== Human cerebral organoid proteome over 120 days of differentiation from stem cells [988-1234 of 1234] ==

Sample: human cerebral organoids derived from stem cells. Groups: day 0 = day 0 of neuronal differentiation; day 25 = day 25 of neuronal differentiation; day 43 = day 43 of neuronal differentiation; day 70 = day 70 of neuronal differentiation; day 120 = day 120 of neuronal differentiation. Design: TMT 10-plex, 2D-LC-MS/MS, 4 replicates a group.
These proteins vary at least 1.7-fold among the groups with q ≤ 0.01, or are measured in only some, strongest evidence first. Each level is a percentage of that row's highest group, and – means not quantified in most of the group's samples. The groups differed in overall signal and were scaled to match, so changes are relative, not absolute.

gene	description	day 0	day 25	day 43	day 70	day 120
ITGA5	Integrin alpha-5	58	100	68	47	45
NDUFS6	NADH dehydrogenase [ubiquinone] iron-sulfur protein 6, mitochondrial	100	61	65	54	52
A0A1W2PNV4	Actin-related protein 2/3 complex subunit 1A	54	60	76	99	100
PITPNC1	Cytoplasmic phosphatidylinositol transfer protein 1	51	54	59	92	100
RPS14	Small ribosomal subunit protein uS11	100	68	62	54	56
SCARB2	Lysosome membrane protein 2	54	79	80	100	99
GLYR1	Cytokine-like nuclear factor N-PAC	55	100	66	57	53
ATP2B4	Plasma membrane calcium-transporting ATPase 4	56	70	87	98	100
ATRIP	ATR-interacting protein	43	70	59	100	98
PAIP1	Polyadenylate-binding protein-interacting protein 1	56	67	85	100	94
ARFGEF1/ARFGEF2	Brefeldin A-inhibited guanine nucleotide-exchange protein 1	100	66	58	63	57
ACTR1B	Beta-centractin	50	70	92	100	99
ATIC	Bifunctional purine biosynthesis protein ATIC	100	66	64	58	57
POLR2J/POLR2J3/POLR2J2	DNA-directed RNA polymerase II subunit RPB11-a	100	88	73	55	53
ABCC1	Multidrug resistance-associated protein 1	100	98	78	63	54
TMX2	Thioredoxin-related transmembrane protein 2	100	60	57	58	62
EFNB1	Ephrin-B1	47	93	100	86	78
RPS21	Small ribosomal subunit protein eS21	100	65	70	58	55
CRABP2	Cellular retinoic acid-binding protein 2	73	100	71	59	44
PSMB3	Proteasome subunit beta type-3	57	70	87	100	98
CLASP2	CLIP-associating protein 2	56	57	73	100	96
RPS18	Small ribosomal subunit protein uS13	100	75	60	54	57
CBX3	Chromobox protein homolog 3	100	81	86	57	57
PDXDC1	Pyridoxal-dependent decarboxylase domain-containing protein 1	100	59	57	62	73
RPS8	Small ribosomal subunit protein eS8	100	85	62	55	57
MRPS5	Small ribosomal subunit protein uS5m	100	79	61	53	51
RRP1B	Ribosomal RNA processing protein 1 homolog B	100	78	58	44	42
MYH9	Myosin-9	100	75	57	54	51
NUP35	Nucleoporin NUP35	100	84	62	55	51
RPL36	Large ribosomal subunit protein eL36	100	80	60	51	49
NUP43	Nucleoporin Nup43	100	78	63	50	52
GCDH	Glutaryl-CoA dehydrogenase, mitochondrial	100	77	67	56	61
NDUFB1	NADH dehydrogenase [ubiquinone] 1 beta subcomplex subunit 1	100	78	66	64	57
PPP2R5E	Serine/threonine-protein phosphatase 2A 56 kDa regulatory subunit epsilon isoform	56	60	78	100	98
INTS1	Integrator complex subunit 1	91	100	78	61	50
CALB2	Calretinin	50	47	60	100	98
BSCL2	Seipin	55	72	70	88	100
SNCA	Alpha-synuclein	55	60	66	100	95
MGST1	Microsomal glutathione S-transferase 1	100	71	46	47	56
NR2F1	COUP transcription factor 1	51	99	100	94	91
TMX4	Thioredoxin-related transmembrane protein 4	56	94	92	100	89
IQSEC1	IQ motif and SEC7 domain-containing protein 1	55	64	81	97	100
PCNA	Proliferating cell nuclear antigen	89	98	100	60	51
NECAB2	N-terminal EF-hand calcium-binding protein 2	48	79	85	100	81
HINT3	Adenosine 5'-monophosphoramidase HINT3	54	72	81	98	100
CNTFR	Ciliary neurotrophic factor receptor subunit alpha	44	80	100	90	88
CD44	CD44 antigen	53	48	47	58	100
RAC1/RAC2	Ras-related C3 botulinum toxin substrate 1	55	73	81	99	100
NFU1	NFU1 iron-sulfur cluster scaffold homolog, mitochondrial	100	73	72	63	56
CLCN3	H(+)/Cl(-) exchange transporter 3	57	74	76	89	100
WIZ	Protein Wiz	79	100	89	61	55
GATC	Glutamyl-tRNA(Gln) amidotransferase subunit C, mitochondrial	100	79	65	56	56
ATP8A1	Phospholipid-transporting ATPase IA	58	65	73	95	100
CKMT1A	Creatine kinase U-type, mitochondrial	100	58	53	64	70
CERS1	Ceramide synthase 1	52	93	77	100	89
NLN	Neurolysin, mitochondrial	100	62	57	63	64
SAFB2	Scaffold attachment factor B2	84	100	82	61	55
PIGK	GPI-anchor transamidase	74	100	72	63	57
ARF4	ADP-ribosylation factor 4	57	62	66	88	100
GBE1	1,4-alpha-glucan-branching enzyme	54	81	93	99	100
TXN	Thioredoxin	55	59	70	98	100
DNAJB2	DnaJ homolog subfamily B member 2	56	64	71	93	100
ACSL4	Long-chain-fatty-acid--CoA ligase 4	100	75	61	61	53
HINT1	Adenosine 5'-monophosphoramidase HINT1	60	56	74	86	100
MRPL13	Large ribosomal subunit protein uL13m	100	76	67	59	58
PRCP	Lysosomal Pro-X carboxypeptidase	52	67	73	79	100
PWP1	Periodic tryptophan protein 1 homolog	100	66	65	54	51
BPGM	Bisphosphoglycerate mutase	52	59	73	85	100
RFTN1	Raftlin	45	63	59	98	100
WNK2	Serine/threonine-protein kinase WNK2	45	62	74	100	93
FKBP5	Peptidyl-prolyl cis-trans isomerase FKBP5	89	100	86	67	57
DBNL	Drebrin-like protein	49	70	97	100	89
SNRPN/SNRPB	Small nuclear ribonucleoprotein-associated protein N	80	100	89	68	56
ENSA	Alpha-endosulfine	53	55	95	100	82
HNRNPU	Heterogeneous nuclear ribonucleoprotein U	82	100	77	61	56
RPS29	Small ribosomal subunit protein uS14	100	52	68	50	42
LAMP2	Lysosome-associated membrane glycoprotein 2	57	72	75	89	100
MPI	Mannose-6-phosphate isomerase	57	69	82	96	100
PSIP1	PC4 and SFRS1-interacting protein	80	100	79	61	58
ADPRS	ADP-ribosylhydrolase ARH3	54	60	72	96	100
BCHE	Cholinesterase	53	77	97	100	97
VTA1	Vacuolar protein sorting-associated protein VTA1 homolog	59	58	81	96	100
RNH1	Ribonuclease inhibitor	50	56	66	82	100
PDXP	Chronophin	58	67	68	91	100
MRPL23	Large ribosomal subunit protein uL23m	100	63	60	51	51
DYNC1I1	Cytoplasmic dynein 1 intermediate chain 1	57	53	78	94	100
NDUFA12	NADH dehydrogenase [ubiquinone] 1 alpha subcomplex subunit 12	100	60	67	60	53
SBDS	Ribosome maturation protein SBDS	57	66	71	85	100
NDC80	Kinetochore protein NDC80 homolog	100	88	85	60	51
KIF3A	Kinesin-like protein KIF3A	54	56	73	92	100
MTMR10	Myotubularin-related protein 10	77	100	72	58	55
FN3K	Fructosamine-3-kinase	57	64	72	92	100
NTRK2	BDNF/NT-3 growth factors receptor	53	57	70	91	100
SPART	Spartin	100	59	43	39	44
GNG12	Guanine nucleotide-binding protein G(I)/G(S)/G(O) subunit gamma-12	45	68	65	89	100
H1-10	Histone H1.10	35	100	52	40	41
PTGR1	Prostaglandin reductase 1	56	90	100	83	79
PRXL2A	Peroxiredoxin-like 2A	57	100	91	91	96
ZNF638	Zinc finger protein 638	100	96	75	61	57
TOP1	DNA topoisomerase 1	67	100	54	49	52
AGL	Glycogen debranching enzyme	58	57	69	89	100
PCM1	Pericentriolar material 1 protein	100	95	90	65	57
ALG1	Chitobiosyldiphosphodolichol beta-mannosyltransferase	100	75	57	58	62
NDRG2	Protein NDRG2	49	45	50	66	100
VAC14	Protein VAC14 homolog	57	67	71	89	100
SF3B6	Splicing factor 3B subunit 6	92	100	90	65	57
NRP1	Neuropilin-1	46	57	92	100	91
TIMM13	Mitochondrial import inner membrane translocase subunit Tim13	100	66	55	55	54
RARS2	Probable arginine--tRNA ligase, mitochondrial	100	86	71	65	54
IGSF8	Immunoglobulin superfamily member 8	50	61	66	90	100
ELMO2	Engulfment and cell motility protein 2	55	66	80	100	95
NCDN	Neurochondrin	64	54	58	87	100
SRP14	Signal recognition particle 14 kDa protein	74	100	67	60	54
MACROH2A1	Core histone macro-H2A.1	34	100	47	47	54
NOL10	Nucleolar protein 10	100	83	63	57	59
GOT2	Aspartate aminotransferase, mitochondrial	100	67	53	57	58
RPIA	Ribose-5-phosphate isomerase	50	68	76	78	100
PLCH1	1-phosphatidylinositol 4,5-bisphosphate phosphodiesterase eta-1	100	72	73	56	55
SUMO2/SUMO4	Small ubiquitin-related modifier 2	54	78	100	92	74
PRKACA	cAMP-dependent protein kinase catalytic subunit alpha	51	49	77	94	100
ABRAXAS2	BRISC complex subunit Abraxas 2	56	57	72	89	100
EIF5A/EIF5AL1	Eukaryotic translation initiation factor 5A-1	100	56	70	73	70
HSBP1	Heat shock factor-binding protein 1	58	73	83	100	100
SURF6	Surfeit locus protein 6	100	72	49	44	45
FAM169A	Soluble lamin-associated protein of 75 kDa	53	67	66	89	100
ANXA1	Annexin A1	43	71	59	92	100
GLE1	mRNA export factor GLE1	94	100	68	57	49
PRP4K	Serine/threonine-protein kinase PRP4 homolog	73	100	77	62	57
GPSM1	G-protein-signaling modulator 1	53	74	89	100	94
CBS	Cystathionine beta-synthase	100	47	47	46	43
CRB2	Protein crumbs homolog 2	64	100	88	60	56
TRAPPC3	Trafficking protein particle complex subunit 3	84	57	85	100	95
PLPP3	Phospholipid phosphatase 3	69	48	71	73	100
PFKL	ATP-dependent 6-phosphofructokinase, liver type	57	82	83	91	100
SNCB	Beta-synuclein	54	37	52	77	100
GRWD1	Glutamate-rich WD repeat-containing protein 1	100	72	65	57	56
NRDC	Nardilysin	100	73	75	68	57
PIMREG	Protein PIMREG	100	63	48	38	43
MINPP1	Multiple inositol polyphosphate phosphatase 1	82	100	76	66	55
UGDH	UDP-glucose 6-dehydrogenase	70	100	76	57	56
MIX23	Protein MIX23	100	74	70	54	55
TMED4	Transmembrane emp24 domain-containing protein 4	54	100	93	84	77
PDK3	[Pyruvate dehydrogenase (acetyl-transferring)] kinase isozyme 3, mitochondrial	100	79	67	57	55
TTC28	Tetratricopeptide repeat protein 28	48	100	90	82	76
C2orf69	Mitochondrial protein C2orf69	35	53	83	100	95
LRRC37A2	Leucine-rich repeat-containing protein 37A2	60	57	77	97	100
ORC5	Origin recognition complex subunit 5	100	74	64	58	53
PPP5C	Serine/threonine-protein phosphatase 5	57	74	84	100	96
ANKMY2	Ankyrin repeat and MYND domain-containing protein 2	57	81	86	100	90
LGALSL	Galectin-related protein	67	52	57	89	100
PREX1	Phosphatidylinositol 3,4,5-trisphosphate-dependent Rac exchanger 1 protein	58	95	98	100	92
CWC27	Spliceosome-associated protein CWC27 homolog	100	71	71	53	55
PLXNA1	Plexin-A1	53	100	76	80	72
DDX52	Probable ATP-dependent RNA helicase DDX52	100	63	47	41	44
SMARCA5	SWI/SNF-related matrix-associated actin-dependent regulator of chromatin subfamily A member 5	86	100	78	61	56
PTGFRN	Prostaglandin F2 receptor negative regulator	57	67	73	88	100
RABGEF1	Rab5 GDP/GTP exchange factor	55	66	72	95	100
HMOX2	Heme oxygenase 2	56	63	78	100	100
CD47	Leukocyte surface antigen CD47	54	86	87	94	100
MPC2	Mitochondrial pyruvate carrier 2	49	61	61	76	100
ANP32B	Acidic leucine-rich nuclear phosphoprotein 32 family member B	56	71	100	75	63
PYCR1	Pyrroline-5-carboxylate reductase 1, mitochondrial	100	81	74	53	53
GLS	Glutaminase kidney isoform, mitochondrial	100	51	53	72	83
HP1BP3	Heterochromatin protein 1-binding protein 3	38	100	53	56	78
MRPL20	Large ribosomal subunit protein bL20m	100	62	60	51	43
KCTD1/KCTD21	BTB/POZ domain-containing protein KCTD1	54	60	67	100	97
CAT	Catalase	48	76	64	71	100
ATAD2	ATPase family AAA domain-containing protein 2	69	100	79	54	56
CTSC	Dipeptidyl peptidase 1	100	69	47	48	49
DEK	Protein DEK	87	100	84	62	57
BAZ1B	Tyrosine-protein kinase BAZ1B	70	100	59	49	50
CALB1	Calbindin	55	61	72	83	100
LYAR	Cell growth-regulating nucleolar protein	100	69	45	40	50
MRPL17	Large ribosomal subunit protein bL17m	100	78	72	55	54
MRPL43	Large ribosomal subunit protein mL43	100	75	63	58	51
PPP3CA	Protein phosphatase 3 catalytic subunit alpha	54	61	70	91	100
RFC3	Replication factor C subunit 3	100	69	73	55	51
SLC35A4	SLC35A4 upstream open reading frame protein	100	88	74	58	62
RAB14	Ras-related protein Rab-14	62	58	71	92	100
NUMB	Protein numb homolog	100	56	66	65	66
ACTN1	Alpha-actinin-1	100	71	61	57	62
SRSF12	Serine/arginine-rich splicing factor 12	51	100	93	86	82
CRACD	Capping protein-inhibiting regulator of actin dynamics	52	64	80	100	76
ACP2	Lysosomal acid phosphatase	56	100	80	89	84
OGFOD1	Prolyl 3-hydroxylase OGFOD1	100	67	75	57	63
DPP7	Dipeptidyl peptidase 2	45	56	63	79	100
SYNE1	Nesprin-1	76	100	73	50	54
STOM	Stomatin	95	72	51	81	100
PAK4	Serine/threonine-protein kinase PAK 4	56	66	80	100	96
CDS2	Phosphatidate cytidylyltransferase 2	50	100	70	74	75
NOSIP	Nitric oxide synthase-interacting protein	100	74	70	59	57
BTF3	Transcription factor BTF3	100	48	64	51	47
PCYT1A	Choline-phosphate cytidylyltransferase A	100	57	63	67	71
TMX1	Thioredoxin-related transmembrane protein 1	100	62	59	47	44
RFC5	Replication factor C subunit 5	100	85	74	62	57
PIGO	GPI ethanolamine phosphate transferase 3, catalytic subunit	56	58	58	76	100
PTCD3	Small ribosomal subunit protein mS39	100	71	67	60	57
CFL2	Cofilin-2	44	65	87	100	100
MECP2	Methyl-CpG-binding protein 2	48	100	59	61	71
GADD45GIP1	Large ribosomal subunit protein mL64	100	58	65	56	52
BCCIP	BRCA2 and CDKN1A-interacting protein	100	74	75	58	55
ZC2HC1A	Zinc finger C2HC domain-containing protein 1A	68	56	80	100	100
LRP8	Low-density lipoprotein receptor-related protein 8	100	65	54	49	58
EXOSC4	Exosome complex component RRP41	100	74	70	57	53
DNAJB6	DnaJ homolog subfamily B member 6	100	61	58	62	52
FAM136A	Protein FAM136A	100	75	59	56	60
ATAD2B	ATPase family AAA domain-containing protein 2B	64	100	78	54	51
EIF3J	Eukaryotic translation initiation factor 3 subunit J	68	56	94	91	100
TMCC1	Transmembrane and coiled-coil domains protein 1	56	74	80	100	84
SOD1	Superoxide dismutase [Cu-Zn]	54	63	71	83	100
GUCY1B1	Guanylate cyclase soluble subunit beta-1	45	64	75	100	96
RAB39A	Ras-related protein Rab-39A	100	53	79	78	81
STAMBP	STAM-binding protein	55	69	75	88	100
ARFGAP3	ADP-ribosylation factor GTPase-activating protein 3	54	69	81	91	100
PSME3	Proteasome activator complex subunit 3	100	70	68	57	54
QDPR	Dihydropteridine reductase	59	58	67	79	100
CLK1	Dual specificity protein kinase CLK1	100	75	58	60	57
ALYREF	THO complex subunit 4	63	100	75	60	56
UHRF1	E3 ubiquitin-protein ligase UHRF1	84	100	92	57	56
PDCD4	Programmed cell death protein 4	56	100	89	71	69
KRR1	KRR1 small subunit processome component homolog	100	93	64	56	62
MRPL11	Large ribosomal subunit protein uL11m	100	69	59	58	67
ZNF579	Zinc finger protein 579	51	100	75	74	77
CD81	CD81 antigen	55	65	91	93	100
BMS1	Ribosome biogenesis protein BMS1 homolog	100	73	61	56	65
MOV10	Helicase MOV-10	100	87	61	51	54
DACH1	Dachshund homolog 1	46	98	100	76	65
MRPL47	Large ribosomal subunit protein uL29m	100	88	74	63	57
PPT1	Palmitoyl-protein thioesterase 1	100	73	56	59	62
YY2/YY1	Transcription factor YY2	86	100	69	59	57
NEO1	Neogenin	55	71	82	95	100
NECTIN1	Nectin-1	58	57	59	90	100
TRIM56	E3 ubiquitin-protein ligase TRIM56	100	75	54	59	65
ATAT1	Alpha-tubulin N-acetyltransferase 1	81	57	60	86	100
TTC17	Tetratricopeptide repeat protein 17	53	85	73	100	91
SLC9A6	Sodium/hydrogen exchanger 6	52	62	69	100	100
PARD6B	Partitioning defective 6 homolog beta	100	73	65	58	56
LAMB1	Laminin subunit beta-1	100	71	48	49	49
NEU3	Sialidase-3	66	100	90	77	55
MRPL22	Large ribosomal subunit protein uL22m	100	80	68	50	50
RPS3A	Small ribosomal subunit protein eS1	100	73	59	57	60
PIP4K2C	Phosphatidylinositol 5-phosphate 4-kinase type-2 gamma	100	69	56	72	77
SYP	Synaptophysin	55	63	72	94	100
PHF2	Lysine-specific demethylase PHF2	56	100	72	70	64
GPC3	Glypican-3	79	100	95	60	53
TPX2	Targeting protein for Xklp2	100	79	66	55	53
SNRPD1	Small nuclear ribonucleoprotein Sm D1	64	100	78	57	57